# Liver proteome of male and female BALB/c nude mice bearing SEKI human melanoma xenografts and tumour-free controls

SEKI is a human melanoma cell line that causes severe cachexia when grown as a xenograft in immunodeficient BALB/c nude mice. Livers were collected from tumour-bearing and tumour-free mice of both sexes. The liver itself holds no tumour, so the proteins measured are the host's own, reflecting how the organ responds to a distant cachexia-inducing tumour.

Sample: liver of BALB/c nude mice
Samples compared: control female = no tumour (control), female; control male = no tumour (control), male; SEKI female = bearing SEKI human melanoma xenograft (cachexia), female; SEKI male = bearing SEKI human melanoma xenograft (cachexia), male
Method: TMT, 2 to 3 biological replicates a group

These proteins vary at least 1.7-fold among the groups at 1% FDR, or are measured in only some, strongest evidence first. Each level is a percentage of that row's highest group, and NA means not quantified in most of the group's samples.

symbol	protein_name	control female	control male	SEKI female	SEKI male
Mup17	Major urinary protein 17	12	100	10	13
Ca3	Carbonic anhydrase 3	58	100	12	17
Mup1	Major urinary protein 1	26	100	10	13
Hsd3b5	NADPH-dependent 3-keto-steroid reductase Hsd3b5	25	100	19	28
Mt2	Metallothionein-2	20	16	100	81
Mt1	Metallothionein-1	24	19	100	92
Cyp4a12a	Cytochrome P450 4A12A	29	100	22	26
Cyp4a10	Cytochrome P450 4A10	100	20	20	19
Selenbp2	Selenium-binding protein 2	18	100	22	49
Gstp1	Glutathione S-transferase P 1	20	100	24	33
Slco1a1	Solute carrier organic anion transporter family member 1A1	32	100	18	22
Cyp7b1	Cytochrome P450 7B1	30	100	26	29
Tap2	Antigen peptide transporter 2	59	100	19	26
Sult2a8	Sulfotransferase 2A8	39	100	21	27
Orm2	Alpha-1-acid glycoprotein 2	13	14	99	100
Gsta2	Glutathione S-transferase A2	82	100	21	30
Rab5a	Ras-related protein Rab-5A	33	100	20	22
Inmt	Indolethylamine N-methyltransferase	100	85	22	24
Apcs	Serum amyloid P-component	16	14	100	60
Ces1f	Carboxylesterase 1F	96	100	31	39
Saa2	Serum amyloid A-2 protein	22	17	100	71
Tjp2	Tight junction protein 2	30	100	28	29
Ugt2b17	UDP-glucuronosyltransferase 2B17	51	100	28	38
Mup2	Major urinary protein 2	57	100	20	26
Ces3a	Carboxylesterase 3A	53	100	26	29
Cyp1a2	Cytochrome P450 1A2	61	100	33	40
Keg1	Glycine N-acyltransferase-like protein Keg1	52	100	27	38
Nudt7	Peroxisomal coenzyme A diphosphatase NUDT7	52	100	28	33
Mup20	Major urinary protein 20	20	100	20	20
Cyp2a5	Cytochrome P450 2A5	100	65	28	29
Aldh3a2	Aldehyde dehydrogenase family 3 member A2	100	81	32	34
Mup3	Major urinary protein 3	46	100	28	33
Acaa1b	3-ketoacyl-CoA thiolase B, peroxisomal	100	66	33	38
Nat8	N-acetyltransferase 8	24	100	16	41
Sult1e1	Sulfotransferase 1E1	28	25	100	75
Rbm3	RNA-binding protein 3	29	26	97	100
Fgg	Fibrinogen gamma chain	30	29	100	81
Selenbp1	Methanethiol oxidase	36	100	35	59
Aox3	Aldehyde oxidase 3	50	100	36	41
Cyp3a41a	Cytochrome P450 3A41	47	16	100	23
Fga	Fibrinogen alpha chain	34	32	100	81
Sult2a1	Sulfotransferase 2A1	60	18	100	20
Acsl1	Long-chain-fatty-acid--CoA ligase 1	74	100	39	44
Hp	Haptoglobin	31	29	100	97
Ces1e	Carboxylesterase 1E	99	100	38	45
Ephx2	Bifunctional epoxide hydrolase 2	79	100	40	48
Cyp2b9	Cytochrome P450 2B9	100	33	49	38
Ehhadh	Peroxisomal bifunctional enzyme	100	70	39	42
Fgb	Fibrinogen beta chain	35	33	100	79
Col4a1	Collagen alpha-1(IV) chain	32	100	39	60
Hpx	Hemopexin	41	39	100	99
Serpina3g	Serine protease inhibitor A3G	37	43	100	77
Saa1	Serum amyloid A-1 protein	27	27	100	61
Slc22a1	Solute carrier family 22 member 1	86	100	35	39
Ephx1	Epoxide hydrolase 1	77	100	36	46
Serpina3n	Serine protease inhibitor A3N	42	41	100	90
Cyp2c40	Cytochrome P450 2C40	86	100	43	48
Ces1d	Carboxylesterase 1D	100	85	39	43
Fabp1	Fatty acid-binding protein, liver	92	100	33	37
Cyp4v2	Cytochrome P450 4V2	60	100	41	45
Pnkd	Probable thioesterase PNKD	36	100	34	56
Tagln2	Transgelin-2	47	42	100	79
Prg4	Proteoglycan 4	39	38	87	100
Isyna1	Inositol-3-phosphate synthase 1	43	40	96	100
Sult2a2	Sulfotransferase 2A2	89	34	100	52
Tgm2	Protein-glutamine gamma-glutamyltransferase 2	49	42	100	90
Fmo1	Flavin-containing monooxygenase 1	100	76	43	49
Hadh	Hydroxyacyl-coenzyme A dehydrogenase, mitochondrial	100	57	45	45
Cat	Catalase	100	94	44	52
Scp2	Sterol carrier protein 2	61	100	42	54
Aldh1a1	Aldehyde dehydrogenase 1A1	81	100	38	53
Pdxk	Pyridoxal kinase	68	100	44	53
Csad	Cysteine sulfinic acid decarboxylase	51	100	38	46
Fgl1	Fibrinogen-like protein 1	45	41	70	100
Slc39a14	Metal cation symporter ZIP14	45	37	100	79
Cyp17a1	Steroid 17-alpha-hydroxylase/17,20 lyase	44	38	100	88
Orm1	Alpha-1-acid glycoprotein 1	43	43	96	100
Fabp2	Fatty acid-binding protein, intestinal	100	75	43	44
Acot1	Acyl-coenzyme A thioesterase 1	100	56	35	38
Me1	NADP-dependent malic enzyme	100	90	47	47
Pon1	Serum paraoxonase/arylesterase 1	97	100	41	49
Ctsc	Dipeptidyl peptidase 1	52	44	100	74
Cyp2c55	Cytochrome P450 2C55	100	43	38	38
Hsd17b11	Estradiol 17-beta-dehydrogenase 11	85	100	48	54
Cyp2e1	Cytochrome P450 2E1	97	100	45	64
Fkbp4	Peptidyl-prolyl cis-trans isomerase FKBP4	100	82	47	52
Msmo1	Methylsterol monooxygenase 1	34	47	86	100
Gclc	Glutamate--cysteine ligase catalytic subunit	94	100	48	52
Cfh	Complement factor H	47	46	100	86
Acot2	Acyl-coenzyme A thioesterase 2, mitochondrial	100	59	44	42
Sord	Sorbitol dehydrogenase	96	100	46	50
Rbp4	Retinol-binding protein 4	100	97	43	59
Ndufs3	NADH dehydrogenase [ubiquinone] iron-sulfur protein 3, mitochondrial	63	100	48	52
Ugt2a3	UDP-glucuronosyltransferase 2A3	99	100	50	54
Mat1a	S-adenosylmethionine synthase isoform type-1	70	43	95	100
Etnppl	Ethanolamine-phosphate phospho-lyase	98	100	47	47
Hspa1a	Heat shock 70 kDa protein 1A	56	100	43	45
Fabp5	Fatty acid-binding protein 5	48	48	100	85
Scd1	Acyl-CoA desaturase 1	76	35	93	100
Itih4	Inter alpha-trypsin inhibitor, heavy chain 4	50	48	100	96
Mrpl55	Large ribosomal subunit protein mL55	100	46	45	45
Fdps	Farnesyl pyrophosphate synthase	40	46	85	100
Idi1	Isopentenyl-diphosphate Delta-isomerase 1	38	45	89	100
Cyp4a12b	Cytochrome P450 4A12B	46	100	46	49
Crot	Peroxisomal carnitine O-octanoyltransferase	100	81	48	54
Nat8f1	N-acetyltransferase 8F1	97	100	50	57
Pah	Phenylalanine-4-hydroxylase	100	90	46	47
Hsd3b3	3 beta-hydroxysteroid dehydrogenase/Delta 5-->4-isomerase type 3	87	100	52	55
Pzp	Pregnancy zone protein	43	44	100	81
Oat	Ornithine aminotransferase, mitochondrial	100	81	44	45
Itih3	Inter-alpha-trypsin inhibitor heavy chain H3	48	47	100	92
Lactb2	Endoribonuclease LACTB2	85	100	52	56
Ttc39c	Tetratricopeptide repeat protein 39C	46	100	52	63
Btd	Biotinidase	100	99	44	66
Gstm1	Glutathione S-transferase Mu 1	90	100	51	59
Aadat	Kynurenine/alpha-aminoadipate aminotransferase, mitochondrial	74	100	51	59
Rbp1	Retinol-binding protein 1	52	49	100	86
Ugt3a1	UDP-glucuronosyltransferase 3A1	100	85	25	47
Cp	Ceruloplasmin	44	44	100	78
Aspscr1	Tether containing UBX domain for GLUT4	52	45	93	100
S100a11	Protein S100-A11	53	42	100	94
Fmo3	Flavin-containing monooxygenase 3	75	49	100	76
Pds5a	Sister chromatid cohesion protein PDS5 homolog A	62	45	100	98
Gsta4	Glutathione S-transferase A4	95	100	52	54
Des	Desmin	59	52	100	99
Mrps23	Small ribosomal subunit protein mS23	70	100	53	60
Cyp2c29	Cytochrome P450 2C29	87	100	52	59
Cyp4a14	Cytochrome P450 4A14	100	40	29	39
Cyp8b1	7-alpha-hydroxycholest-4-en-3-one 12-alpha-hydroxylase	74	100	46	56
Cnot1	CCR4-NOT transcription complex subunit 1	50	100	46	52
C3	Complement C3	57	50	82	100
Lcn2	Neutrophil gelatinase-associated lipocalin	41	41	98	100
Acot12	Acetyl-coenzyme A thioesterase	100	89	55	61
Tat	Tyrosine aminotransferase	54	45	100	82
Thbs1	Thrombospondin-1	52	46	100	70
Marcks	Myristoylated alanine-rich C-kinase substrate	66	51	100	80
Flot2	Flotillin-2	56	45	99	100
Abcd3	ATP-binding cassette sub-family D member 3	100	94	53	61
Ugdh	UDP-glucose 6-dehydrogenase	70	100	49	63
Nnmt	Nicotinamide N-methyltransferase	83	55	100	95
Akr1c6	Estradiol 17 beta-dehydrogenase 5	99	100	49	56
Mgll	Monoglyceride lipase	91	100	54	57
Cyp3a11	Cytochrome P450 3A11	71	100	51	62
Thrsp	Thyroid hormone-inducible hepatic protein	100	82	52	50
RtcA	RNA 3'-terminal phosphate cyclase	66	100	46	53
Rtn4	Reticulon-4	100	55	66	59
Cyp2c37	Cytochrome P450 2C37	100	67	48	53
Ptpa	Serine/threonine-protein phosphatase 2A activator	52	51	92	100
Eif1a	Eukaryotic translation initiation factor 1A	53	55	100	87
Cyp51a1	Lanosterol 14-alpha demethylase	45	52	83	100
Bdh1	D-beta-hydroxybutyrate dehydrogenase, mitochondrial	100	87	52	55
Ambp	Protein AMBP	52	60	100	95
Nsdhl	Sterol-4-alpha-carboxylate 3-dehydrogenase, decarboxylating	46	58	88	100
Cyp2c23	Cytochrome P450 2C44	100	65	37	52
Ppid	Peptidyl-prolyl cis-trans isomerase D	80	100	54	59
Sdr39u1	Epimerase family protein SDR39U1	45	100	46	58
Kng1	Kininogen-1	45	45	100	87
H1-5	Histone H1.5	65	53	100	66
Coq8a	Atypical kinase COQ8A, mitochondrial	100	85	53	57
Serpine2	Glia-derived nexin	64	53	100	95
Serpinb1a	Leukocyte elastase inhibitor A	100	52	64	54
Hrg	Histidine-rich glycoprotein	51	46	100	93
Acnat2	Acyl-coenzyme A amino acid N-acyltransferase 2	72	54	99	100
Cyp2c54	Cytochrome P450 2C54	100	88	50	64
Egfr	Epidermal growth factor receptor	52	75	95	100
Cyp2d10	Cytochrome P450 2D10	77	100	54	69
Gys2	Glycogen [starch] synthase, liver	97	100	55	57
Aldh4a1	Delta-1-pyrroline-5-carboxylate dehydrogenase, mitochondrial	100	68	55	56
Cmbl	Carboxymethylenebutenolidase homolog	100	91	57	66
Cd302	CD302 antigen	56	55	89	100
Aox1	Aldehyde oxidase 1	74	100	54	63
Mmab	Corrinoid adenosyltransferase MMAB	51	59	90	100
Hibadh	3-hydroxyisobutyrate dehydrogenase, mitochondrial	100	88	56	61
Cyp2d9	Cytochrome P450 2D9	53	100	63	84
Fdx1	Adrenodoxin, mitochondrial	78	100	52	60
Sult1a1	Sulfotransferase 1A1	75	51	100	92
Clca3a1	Calcium-activated chloride channel regulator 3A-1	57	52	100	86
Anxa3	Annexin A3	63	100	53	57
Cyp2a4	Cytochrome P450 2A4	100	71	53	65
Cfi	Complement factor I	100	84	54	47
L2hgdh	L-2-hydroxyglutarate dehydrogenase, mitochondrial	64	100	54	59
Nqo2	Ribosyldihydronicotinamide dehydrogenase [quinone]	100	75	59	57
Ttr	Transthyretin	100	81	51	61
G6pc1	Glucose-6-phosphatase catalytic subunit 1	98	100	55	63
Ddah1	N(G),N(G)-dimethylarginine dimethylaminohydrolase 1	100	71	58	52
Fabp4	Fatty acid-binding protein, adipocyte	49	47	100	85
Cyp2c50	Cytochrome P450 2C50	100	74	56	70
Dhcr7	7-dehydrocholesterol reductase	54	61	91	100
Mvk	Mevalonate kinase	49	55	98	100
Gsta3	Glutathione S-transferase A3	100	88	54	54
Uox	Uricase	100	84	61	57
Eppk1	Epiplakin	56	59	100	90
Grb2	Growth factor receptor-bound protein 2	64	100	57	61
Cd1d1	Antigen-presenting glycoprotein CD1d1	100	59	50	59
Srsf6	Serine/arginine-rich splicing factor 6	100	55	73	63
Slc38a3	Sodium-coupled neutral amino acid transporter 3	66	54	100	79
Slc3a1	Amino acid transporter heavy chain SLC3A1	63	49	100	77
Got1	Aspartate aminotransferase, cytoplasmic	100	50	84	72
Arfgap1	ADP-ribosylation factor GTPase-activating protein 1	42	50	100	84
Akr1c18	Aldo-keto reductase family 1 member C18	67	100	49	60
Rgn	Regucalcin	100	74	63	56
Urad	2-oxo-4-hydroxy-4-carboxy-5-ureidoimidazoline decarboxylase	69	58	100	92
Ugt1a9	UDP-glucuronosyltransferase 1A9	100	67	62	50
Ckb	Creatine kinase B-type	58	53	100	88
Vtn	Vitronectin	56	57	100	87
Abcd2	ATP-binding cassette sub-family D member 2	100	57	87	80
Lss	Lanosterol synthase	67	52	98	100
Sdc1	Syndecan-1	71	52	100	97
S100a9	Protein S100-A9	43	41	100	74
Fn1	Fibronectin	64	56	100	98
Tmem97	Sigma intracellular receptor 2	60	48	97	100
Retsat	All-trans-retinol 13,14-reductase	95	100	46	52
Epb41l2	Band 4.1-like protein 2	71	57	100	81
Slc25a23	Mitochondrial adenyl nucleotide antiporter SLC25A23	67	56	100	87
Cpb2	Carboxypeptidase B2	55	61	85	100
Hmgcs1	Hydroxymethylglutaryl-CoA synthase, cytoplasmic	62	57	97	100
Ascc2	Activating signal cointegrator 1 complex subunit 2	91	48	100	93
Ctsl	Procathepsin L	64	51	100	78
Grn	Progranulin	65	57	100	92
Tmem176b	Transmembrane protein 176B	49	50	78	100
Fam210a	Protein FAM210A	100	74	57	62
Mpeg1	Macrophage-expressed gene 1 protein	63	56	100	93
Serpina3f	Serine protease inhibitor A3F	75	100	61	55
Eif2s3y	Eukaryotic translation initiation factor 2 subunit 3, Y-linked	51	77	66	100
Phlda1	Pleckstrin homology-like domain family A member 1	56	97	100	97
Ces1c	Carboxylesterase 1C	100	77	55	63
Apoa1	Apolipoprotein A-I	55	53	100	88
Prpsap1	Phosphoribosyl pyrophosphate synthase-associated protein 1	71	53	91	100
Acot3	Acyl-coenzyme A thioesterase 3	100	63	57	60
Serpina1a	Alpha-1-antitrypsin 1-1	57	87	84	100
Pmvk	Phosphomevalonate kinase	68	55	90	100
Spart	Spartin	85	100	55	78
Abcg2	Broad substrate specificity ATP-binding cassette transporter ABCG2	67	100	58	59
Orm3	Alpha-1-acid glycoprotein 3	62	53	100	95
Serpina3k	Serine protease inhibitor A3K	57	82	100	98
Tapbpl	Tapasin-related protein	64	56	89	100
Gm4952	Glycine N-acyltransferase-like protein	100	78	53	72
Ccar2	Cell cycle and apoptosis regulator protein 2	60	56	100	89
Hdgfl2	Hepatoma-derived growth factor-related protein 2	100	57	87	76
Mbl2	Mannose-binding protein C	60	57	100	74
Cdo1	Cysteine dioxygenase type 1	79	55	100	81
Ngp	Neutrophilic granule protein	52	56	100	67
Abca8a	ABC-type organic anion transporter ABCA8A	100	93	55	64

Inflammation-induced liver proteins peak in the xenograft-bearing mice: serum amyloid A-2, alpha-1-acid glycoprotein 2, serum amyloid P, Serpina3n and the metallothioneins. Male-biased proteins such as major urinary proteins, Hsd3b5, Cyp4a12a and Slco1a1 are highest in control males and low in tumour-bearing males. Cyp4a10 is highest in control females and falls to a similar level in the other three groups.